## Nuclear phosphosites in human A549 and U2OS cells after VRK1 knockdown, hydrogen peroxide or doxorubicin (1 to 155 of 1862)

Nuclear fractions of human A549 lung adenocarcinoma and U2OS osteosarcoma cells were enriched for phosphopeptides by Fe(III) affinity chromatography. Cells received either a non-targeting siRNA or an siRNA against VRK1, a nuclear serine/threonine kinase that phosphorylates histones and DNA-damage proteins and helps remodel chromatin. Each was then left untreated, exposed to 200 µM hydrogen peroxide for 30 minutes as an oxidative stress, or given 10 µM doxorubicin, a topoisomerase II poison that damages DNA, for 60 minutes.

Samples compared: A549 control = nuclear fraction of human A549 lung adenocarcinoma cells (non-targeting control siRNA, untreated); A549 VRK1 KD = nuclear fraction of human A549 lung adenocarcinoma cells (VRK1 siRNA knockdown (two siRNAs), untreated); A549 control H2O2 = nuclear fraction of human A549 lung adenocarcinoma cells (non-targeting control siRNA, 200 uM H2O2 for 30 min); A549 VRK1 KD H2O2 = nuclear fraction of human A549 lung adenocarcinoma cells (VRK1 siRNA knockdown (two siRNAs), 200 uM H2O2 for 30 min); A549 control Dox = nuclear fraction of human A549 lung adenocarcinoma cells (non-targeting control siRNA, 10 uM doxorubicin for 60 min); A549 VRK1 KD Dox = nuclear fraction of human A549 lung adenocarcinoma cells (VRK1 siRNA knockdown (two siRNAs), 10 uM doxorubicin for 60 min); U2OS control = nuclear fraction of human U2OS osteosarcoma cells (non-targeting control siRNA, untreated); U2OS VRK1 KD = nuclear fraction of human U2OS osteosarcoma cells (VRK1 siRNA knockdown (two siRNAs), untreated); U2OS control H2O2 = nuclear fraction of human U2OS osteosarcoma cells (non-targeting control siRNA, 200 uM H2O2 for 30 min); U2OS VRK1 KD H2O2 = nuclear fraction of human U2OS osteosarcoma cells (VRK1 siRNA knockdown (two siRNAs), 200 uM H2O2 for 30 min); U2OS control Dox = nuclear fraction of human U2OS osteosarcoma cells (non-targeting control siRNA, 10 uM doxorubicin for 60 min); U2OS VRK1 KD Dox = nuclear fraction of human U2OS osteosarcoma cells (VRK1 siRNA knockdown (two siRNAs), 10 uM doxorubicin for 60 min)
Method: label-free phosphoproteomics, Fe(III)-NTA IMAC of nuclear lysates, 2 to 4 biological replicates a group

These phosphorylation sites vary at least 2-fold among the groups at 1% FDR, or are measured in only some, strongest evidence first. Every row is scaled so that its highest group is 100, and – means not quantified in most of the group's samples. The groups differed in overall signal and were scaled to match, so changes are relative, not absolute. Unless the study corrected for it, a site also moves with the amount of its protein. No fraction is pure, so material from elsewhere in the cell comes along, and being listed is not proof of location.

gene,residue,accession,name,A549 control,A549 VRK1 KD,A549 control H2O2,A549 VRK1 KD H2O2,A549 control Dox,A549 VRK1 KD Dox,U2OS control,U2OS VRK1 KD,U2OS control H2O2,U2OS VRK1 KD H2O2,U2OS control Dox,U2OS VRK1 KD Dox
NUCKS1,S181,Q9H1E3,Nuclear ubiquitous casein and cyclin-dependent kinase substrate 1,<1,1,<1,1,36,57,2,3,1,4,91,100
NUCKS1,S214,Q9H1E3,Nuclear ubiquitous casein and cyclin-dependent kinase substrate 1,<1,<1,2,1,77,79,2,4,2,4,100,89
NES,S471,P48681,Nestin,1,1,1,1,<1,1,80,100,61,70,63,63
MYO18A,T2045,Q92614,Unconventional myosin-XVIIIa,100,–,–,–,<1,–,30,31,36,23,–,–
VIM,S419,P08670,Vimentin,4,3,3,3,1,2,95,100,66,82,12,8
NUCKS1,S19,Q9H1E3,Nuclear ubiquitous casein and cyclin-dependent kinase substrate 1,3,3,3,2,73,76,4,6,2,4,100,79
KRT19,S35,P08727,"Keratin, type I cytoskeletal 19",65,85,45,71,59,100,5,3,5,3,4,5
CDK12,S420,Q9NYV4,Cyclin-dependent kinase 12,84,87,71,68,100,75,50,54,2,44,64,62
USP42,S75,Q9H9J4,Ubiquitin carboxyl-terminal hydrolase 42,6,15,13,18,12,15,68,89,72,100,63,79
NUMA1,S1853,Q14980,Nuclear mitotic apparatus protein 1,9,6,5,5,3,–,100,79,82,81,18,22
NES,S1577,P48681,Nestin,3,–,2,2,–,2,56,65,56,61,75,100
NUCKS1,S73,Q9H1E3,Nuclear ubiquitous casein and cyclin-dependent kinase substrate 1,1,–,3,–,73,82,3,5,–,3,100,49
ACIN1,S825,Q9UKV3,Apoptotic chromatin condensation inducer in the nucleus,8,4,13,10,16,10,43,64,58,63,83,100
ZNF326,S56,Q5BKZ1,DBIRD complex subunit ZNF326,12,13,15,16,4,–,52,80,60,100,12,17
NES,S768,P48681,Nestin,4,–,1,–,<1,–,72,100,66,74,70,85
NUCKS1,S75,Q9H1E3,Nuclear ubiquitous casein and cyclin-dependent kinase substrate 1,3,4,5,4,100,77,4,7,3,6,97,99
KRT7,S2,P08729,"Keratin, type II cytoskeletal 7",100,81,47,71,73,84,11,6,11,7,18,11
KRT18,S60,P05783,"Keratin, type I cytoskeletal 18",85,90,100,89,86,76,9,6,10,6,11,12
KRT8,S21,P05787,"Keratin, type II cytoskeletal 8",100,85,58,80,55,57,11,6,11,8,14,13
DDX21,S71,Q9NR30,Nucleolar RNA helicase 2,29,100,33,95,4,15,34,40,34,43,5,6
MISP,T377,Q8IVT2,Mitotic interactor and substrate of PLK1,100,57,90,60,68,53,10,7,14,11,21,14
NUCKS1,S79,Q9H1E3,Nuclear ubiquitous casein and cyclin-dependent kinase substrate 1,3,4,5,4,100,77,4,7,3,6,96,40
GPRC5A,Y347,Q8NFJ5,Retinoic acid-induced protein 3,95,83,100,88,67,54,24,15,25,13,16,8
SIPA1L1,S1588,O43166,Signal-induced proliferation-associated 1-like protein 1,12,–,7,–,3,–,81,73,82,77,92,100
RALY,S288,Q9UKM9,RNA-binding protein Raly,48,59,30,35,5,8,77,100,63,61,21,25
KRT18,S23,P05783,"Keratin, type I cytoskeletal 18",100,95,72,100,68,95,8,5,10,11,22,18
RANBP2,S1509,P49792,E3 SUMO-protein ligase RanBP2,14,10,7,6,10,12,67,99,54,94,55,100
KRT18,S100,P05783,"Keratin, type I cytoskeletal 18",81,80,100,80,94,72,12,10,15,10,17,9
NOLC1,S698,Q14978,Nucleolar and coiled-body phosphoprotein 1,100,18,77,25,62,31,70,7,67,11,55,11
RBMXL1,S88,Q96E39,"RNA binding motif protein, X-linked-like-1",7,10,9,13,12,10,48,60,71,100,54,75
KRT8,S475,P05787,"Keratin, type II cytoskeletal 8",97,59,100,69,100,38,17,7,17,8,18,7
NUMA1,S1969,Q14980,Nuclear mitotic apparatus protein 1,15,13,14,15,12,12,70,74,86,89,70,100
SIPA1L1,S1255,O43166,Signal-induced proliferation-associated 1-like protein 1,14,6,–,–,5,6,78,100,67,70,72,74
KRT8,S74,P05787,"Keratin, type II cytoskeletal 8",32,50,100,79,63,37,11,6,9,6,7,6
TP53BP1,S1068,Q12888,TP53-binding protein 1,3,–,66,49,61,49,11,13,60,54,100,78
SMARCAD1,S152,Q9H4L7,SWI/SNF-related matrix-associated actin-dependent regulator of chromatin subfamily A containing DEAD/H box 1,–,3,–,–,38,38,–,–,–,10,92,100
KRT8,S13,P05787,"Keratin, type II cytoskeletal 8",47,35,62,54,100,47,8,6,10,9,16,12
SIPA1L1,S1528,O43166,Signal-induced proliferation-associated 1-like protein 1,20,19,16,18,17,18,96,100,84,84,75,74
KRT8,S24,P05787,"Keratin, type II cytoskeletal 8",100,85,58,80,55,57,11,8,11,8,14,13
NOLC1,S623,Q14978,Nucleolar and coiled-body phosphoprotein 1,100,14,72,21,76,39,61,5,61,8,62,11
MISP,S575,Q8IVT2,Mitotic interactor and substrate of PLK1,100,49,68,39,40,25,28,10,18,8,16,6
CDK13,T1147,Q14004,Cyclin-dependent kinase 13,60,56,64,54,100,71,14,12,14,11,24,18
KRT8,S274,P05787,"Keratin, type II cytoskeletal 8",77,86,100,83,88,58,11,9,14,9,17,11
MISP,S394,Q8IVT2,Mitotic interactor and substrate of PLK1,100,53,76,51,44,31,27,14,22,12,13,8
KRT18,S53,P05783,"Keratin, type I cytoskeletal 18",69,71,85,100,69,55,11,8,16,15,19,19
TJP2,S986,Q9UDY2,Tight junction protein 2,4,24,19,29,28,37,59,76,59,77,73,100
NES,T338,P48681,Nestin,8,–,–,–,2,4,100,94,97,97,86,91
PNN,S381,Q9H307,Pinin,15,7,68,22,60,28,18,4,65,16,100,27
KIF18B,S662,Q86Y91,Kinesin-like protein KIF18B,4,–,–,9,11,8,84,100,90,71,51,63
KRT7,S7,P08729,"Keratin, type II cytoskeletal 7",82,100,37,52,35,52,17,11,6,6,10,9
ZC3HAV1,S378,Q7Z2W4,Zinc finger CCCH-type antiviral protein 1,100,72,56,65,86,73,17,11,19,12,17,–
BAIAP2L1,T248,Q9UHR4,BAR/IMD domain-containing adapter protein 2-like 1,60,53,24,40,44,100,5,–,–,–,6,9
SF3B2,S289,Q13435,Splicing factor 3B subunit 2,–,–,51,43,67,49,3,6,41,45,100,84
EFTUD2,T86,Q15029,116 kDa U5 small nuclear ribonucleoprotein component,10,8,38,34,39,34,43,51,71,69,100,71
SHANK2,S831,Q9UPX8,SH3 and multiple ankyrin repeat domains protein 2,52,49,25,45,76,100,9,7,8,12,25,22
TP53BP1,T1214,Q12888,TP53-binding protein 1,15,13,53,48,86,77,12,12,39,43,100,90
MYO15B,S2084,Q96JP2,Unconventional myosin-XVB,97,75,76,64,100,68,11,9,10,7,11,9
SIPA1L3,S158,O60292,Signal-induced proliferation-associated 1-like protein 3,100,90,54,68,69,64,16,13,13,13,11,11
PARD3,Y1080,Q8TEW0,Partitioning defective 3 homolog,20,14,16,12,19,13,75,67,100,70,49,35
GPRC5A,S345,Q8NFJ5,Retinoic acid-induced protein 3,72,100,54,75,62,80,29,19,23,14,22,12
HIRIP3,S227,Q9BW71,HIRA-interacting protein 3,14,16,11,12,41,38,30,51,26,41,66,100
SIPA1L1,S1365,O43166,Signal-induced proliferation-associated 1-like protein 1,–,–,–,–,–,4,91,81,100,63,61,44
SMARCAD1,S211 and/or S212 and/or S214,Q9H4L7,SWI/SNF-related matrix-associated actin-dependent regulator of chromatin subfamily A containing DEAD/H box 1,7,6,–,–,35,45,4,7,4,9,82,100
KRT18,S30,P05783,"Keratin, type I cytoskeletal 18",56,100,66,65,–,50,6,6,–,7,14,11
HNRNPA2B1,S212,P22626,Heterogeneous nuclear ribonucleoproteins A2/B1,14,12,16,13,7,5,65,100,65,71,20,22
KRT18,S42,P05783,"Keratin, type I cytoskeletal 18",68,66,100,65,89,56,16,14,13,10,15,12
USP42,S1166,Q9H9J4,Ubiquitin carboxyl-terminal hydrolase 42,15,24,22,28,23,25,85,95,85,100,83,100
KRT8,S2,P05787,"Keratin, type II cytoskeletal 8",100,61,38,54,53,36,2,2,4,3,6,6
BAIAP2L1,T252,Q9UHR4,BAR/IMD domain-containing adapter protein 2-like 1,58,52,28,37,32,100,5,–,–,–,6,9
SPTAN1,Y1176,Q13813,"Spectrin alpha chain, non-erythrocytic 1",23,14,12,13,10,12,71,80,100,67,73,57
ZMYND8,S444,Q9ULU4,MYND-type zinc finger-containing chromatin reader ZMYND8,17,–,–,19,4,–,61,100,53,77,50,92
MAP4,S928,P27816,Microtubule-associated protein 4,10,8,–,9,18,12,85,100,58,86,54,65
MISP,S400,Q8IVT2,Mitotic interactor and substrate of PLK1,100,79,49,57,73,45,26,14,19,11,30,18
KRT18,S15,P05783,"Keratin, type I cytoskeletal 18",81,96,90,100,73,66,12,12,10,10,21,15
TMPO,S66 and/or S67,P42166,"Lamina-associated polypeptide 2, isoform alpha",76,62,59,63,76,100,16,17,17,19,24,34
SIPA1L1,S1549,O43166,Signal-induced proliferation-associated 1-like protein 1,27,22,20,17,13,12,100,72,58,57,49,44
TNS1,S1497,Q9HBL0,Tensin-1,9,–,–,–,9,–,64,83,68,97,67,100
RBM14,S256,Q96PK6,RNA-binding protein 14,10,19,55,47,24,21,31,44,64,100,37,45
DSP,S166,P15924,Desmoplakin,78,72,89,94,100,75,7,7,6,–,7,7
TNS1,S1281,Q9HBL0,Tensin-1,22,12,18,13,23,13,72,90,65,83,81,100
ZNF444,S235,Q8N0Y2,Zinc finger protein 444,19,29,34,34,100,86,9,10,15,–,35,27
KRT18,S399,P05783,"Keratin, type I cytoskeletal 18",100,82,61,43,42,23,24,17,11,14,5,4
KRI1,S136,Q8N9T8,Protein KRI1 homolog,85,93,100,84,77,63,29,21,28,22,26,15
ATXN2L,S339,Q8WWM7,Ataxin-2-like protein,100,78,68,63,80,73,26,21,21,14,31,22
PLEKHA6,S777,Q9Y2H5,Pleckstrin homology domain-containing family A member 6,90,92,91,100,83,76,16,15,17,14,15,12
SYNPO2,S902,Q9UMS6,Synaptopodin-2,100,81,71,72,72,72,21,14,24,16,25,16
SHANK2,S446,Q9UPX8,SH3 and multiple ankyrin repeat domains protein 2,73,62,41,67,98,100,14,14,14,14,27,23
NES,S1409 and/or S1418,P48681,Nestin,2,2,–,2,–,<1,76,100,39,44,41,51
TJP2,S292 and/or S294 and/or S296,Q9UDY2,Tight junction protein 2,15,16,14,14,15,16,79,93,78,100,51,69
RBMXL1,S351,Q96E39,"RNA binding motif protein, X-linked-like-1",6,–,–,21,–,–,60,79,84,100,42,51
SKIC2,S256,Q15477,Superkiller complex protein 2,100,72,65,56,70,45,19,16,17,11,20,16
DSP,S165,P15924,Desmoplakin,78,72,89,86,100,75,7,7,6,–,7,7
H1-3,T18,P16402,Histone H1.3,31,100,35,54,32,45,9,5,6,5,7,5
NOLC1,S538,Q14978,Nucleolar and coiled-body phosphoprotein 1,92,16,79,19,80,35,100,6,84,12,67,9
JUN,S243,P05412,Transcription factor Jun,15,14,12,18,10,12,76,76,100,89,55,60
DSP,S2209,P15924,Desmoplakin,48,35,100,40,59,37,7,9,6,7,8,7
ITPKA,S20,P23677,Inositol-trisphosphate 3-kinase A,13,–,–,–,12,9,85,100,70,71,73,57
TMPO,T160,P42166,"Lamina-associated polypeptide 2, isoform alpha",37,28,32,22,100,58,16,16,14,9,18,12
PPP1R12A,S910,O14974,Protein phosphatase 1 regulatory subunit 12A,10,11,9,10,11,13,70,90,64,77,100,96
KRT8,S37,P05787,"Keratin, type II cytoskeletal 8",88,100,100,98,71,76,15,13,17,17,18,22
ATRX,S1061,P46100,Transcriptional regulator ATRX,77,78,100,88,81,65,23,22,28,20,23,12
TP53BP2,S480,Q13625,Apoptosis-stimulating of p53 protein 2,8,–,7,–,5,–,87,100,95,85,32,36
SQSTM1,S328,Q13501,Sequestosome-1,91,100,81,94,60,99,12,13,15,15,–,26
SIPA1L1,S211,O43166,Signal-induced proliferation-associated 1-like protein 1,10,–,–,–,–,9,100,90,90,71,85,81
JUP,S182,P14923,Junction plakoglobin,88,54,71,56,100,60,14,13,14,9,24,11
HIRIP3,S125,Q9BW71,HIRA-interacting protein 3,16,19,14,15,36,45,37,62,41,61,79,100
KRT18,S10,P05783,"Keratin, type I cytoskeletal 18",88,92,84,100,78,84,–,–,9,10,23,16
VIM,S438,P08670,Vimentin,29,23,17,17,15,14,91,86,88,100,48,52
DPF2,T176,Q92785,Zinc finger protein ubi-d4,12,22,–,–,12,34,88,100,76,80,87,93
PTPN14,S578,Q15678,Tyrosine-protein phosphatase non-receptor type 14,–,–,7,–,5,6,79,100,62,87,74,54
KRT18,S7,P05783,"Keratin, type I cytoskeletal 18",85,98,81,100,68,64,11,6,10,5,24,15
IGF2BP1,S181,Q9NZI8,Insulin-like growth factor 2 mRNA-binding protein 1,68,100,59,72,77,97,20,12,21,19,19,16
SIPA1L3,S1364,O60292,Signal-induced proliferation-associated 1-like protein 3,95,100,87,93,100,74,24,23,30,22,25,16
MATR3,S240,P43243,Matrin-3,–,–,–,–,–,–,–,81,–,100,2,–
SIPA1L1,S1568,O43166,Signal-induced proliferation-associated 1-like protein 1,28,27,17,22,23,23,100,88,80,71,90,80
RAI1,S1358,Q7Z5J4,Retinoic acid-induced protein 1,33,39,75,51,100,83,12,12,18,17,21,24
CUL4A,S10,Q13619,Cullin-4A,4,–,–,–,11,–,52,85,62,100,61,90
FRMD6,S542,Q96NE9,FERM domain-containing protein 6,11,–,10,11,14,14,63,87,55,75,92,100
VIM,S144,P08670,Vimentin,20,16,12,14,12,17,43,62,61,76,64,100
CTTNBP2NL,S568,Q9P2B4,CTTNBP2 N-terminal-like protein,8,–,5,11,12,14,30,37,35,35,67,100
KRT8,S34,P05787,"Keratin, type II cytoskeletal 8",74,88,91,94,100,80,14,14,16,14,22,15
HNRNPM,S637,P52272,Heterogeneous nuclear ribonucleoprotein M,25,25,22,21,18,12,71,100,59,84,21,32
NES,S702,P48681,Nestin,–,–,–,–,5,–,53,82,70,100,70,95
SIPA1,S74,Q96FS4,Signal-induced proliferation-associated protein 1,14,16,–,18,10,15,95,91,83,100,51,66
ARL6IP4,S148,Q66PJ3,ADP-ribosylation factor-like protein 6-interacting protein 4,80,23,100,28,76,29,54,13,61,18,59,12
RBMX,S337,P38159,"RNA-binding motif protein, X chromosome",13,14,22,21,10,–,57,79,65,100,22,27
VIM,T436,P08670,Vimentin,18,18,16,16,10,13,71,85,70,100,41,51
SIPA1L1,S1585,O43166,Signal-induced proliferation-associated 1-like protein 1,27,26,25,22,20,23,75,100,79,83,74,69
ABCC2,S930,Q92887,ATP-binding cassette sub-family C member 2,76,88,50,80,86,100,27,19,27,21,34,26
NES,S680,P48681,Nestin,–,–,–,2,–,–,66,100,45,52,47,63
KRT8,S43,P05787,"Keratin, type II cytoskeletal 8",88,86,100,90,96,76,29,22,33,28,18,16
MTUS1,S1203,Q9ULD2,Microtubule-associated tumor suppressor 1,63,31,53,51,100,98,7,7,15,11,14,20
H1-3,S2,P16402,Histone H1.3,30,60,71,54,100,84,5,–,9,5,13,7
KRT7,S254,P08729,"Keratin, type II cytoskeletal 7",30,100,42,87,30,66,7,12,10,14,10,–
H1-5,S2,P16401,Histone H1.5,17,32,41,38,100,51,20,5,14,9,31,–
ATRX,T674 and/or S675 and/or S677,P46100,Transcriptional regulator ATRX,100,91,91,94,78,78,37,23,33,22,35,20
RALY,S295,Q9UKM9,RNA-binding protein Raly,11,12,30,46,56,63,11,9,28,35,76,100
DNTTIP2,S88,Q5QJE6,Deoxynucleotidyltransferase terminal-interacting protein 2,19,27,20,27,60,82,28,29,24,29,99,100
CELF1,S28,Q92879,CUGBP Elav-like family member 1,15,18,–,19,–,15,76,100,72,85,83,71
LIMCH1,S169,Q9UPQ0,LIM and calponin homology domains-containing protein 1,100,81,48,58,51,71,22,18,16,13,22,21
MISP,S541,Q8IVT2,Mitotic interactor and substrate of PLK1,48,44,73,61,100,54,14,9,19,14,34,22
ABCC3,S908 and/or S911,O15438,ATP-binding cassette sub-family C member 3,49,31,32,28,100,54,11,9,9,9,17,11
ZC3H4,S1108,Q9UPT8,Zinc finger CCCH domain-containing protein 4,35,23,23,23,–,86,15,12,17,13,79,100
HDGFL2,S240,Q7Z4V5,Hepatoma-derived growth factor-related protein 2,11,–,–,–,22,20,59,64,52,51,81,100
TCOF1,S1410,Q13428,Treacle protein,9,–,59,76,45,35,25,34,84,100,96,89
SIPA1L1,S1632,O43166,Signal-induced proliferation-associated 1-like protein 1,10,8,8,11,12,12,39,51,67,73,81,100
LIMCH1,S231,Q9UPQ0,LIM and calponin homology domains-containing protein 1,100,84,54,54,54,74,25,25,19,18,24,29
TJP2,S966,Q9UDY2,Tight junction protein 2,11,14,11,14,22,20,60,86,65,89,74,100
SMARCA2,S666,P51531,SWI/SNF-related matrix-associated actin-dependent regulator of chromatin subfamily A member 2,5,–,31,41,100,71,–,–,16,21,62,51
CDK1,T161,P06493,Cyclin-dependent kinase 1,25,36,20,32,18,25,100,95,94,74,66,67
SQSTM1,T269,Q13501,Sequestosome-1,86,95,86,100,90,97,22,21,24,19,31,30
SIPA1L1,S208,O43166,Signal-induced proliferation-associated 1-like protein 1,11,–,–,–,–,9,100,90,94,67,80,92
HDGFL2,S232,Q7Z4V5,Hepatoma-derived growth factor-related protein 2,11,–,–,–,22,20,68,64,52,51,81,100
RNPS1,S251,Q15287,RNA-binding protein with serine-rich domain 1,61,17,100,22,80,24,93,–,100,10,98,6
MDC1,S1086,Q14676,Mediator of DNA damage checkpoint protein 1,5,–,56,54,57,63,–,–,61,47,98,100

Several NUCKS1 sites (S19, S75, S181, S214) peak in the doxorubicin-treated groups of both cell lines. NOLC1 S698 is lower with VRK1 siRNA in every untreated, peroxide and doxorubicin pair, while many other top rows simply separate the lines: keratin 7, 8, 18 and 19 sites are high in A549, nestin sites are high in U2OS, and vimentin S419 is high in untreated and peroxide-treated U2OS. The nuclear fraction is crude, so cytoskeletal keratin phosphosites are also captured.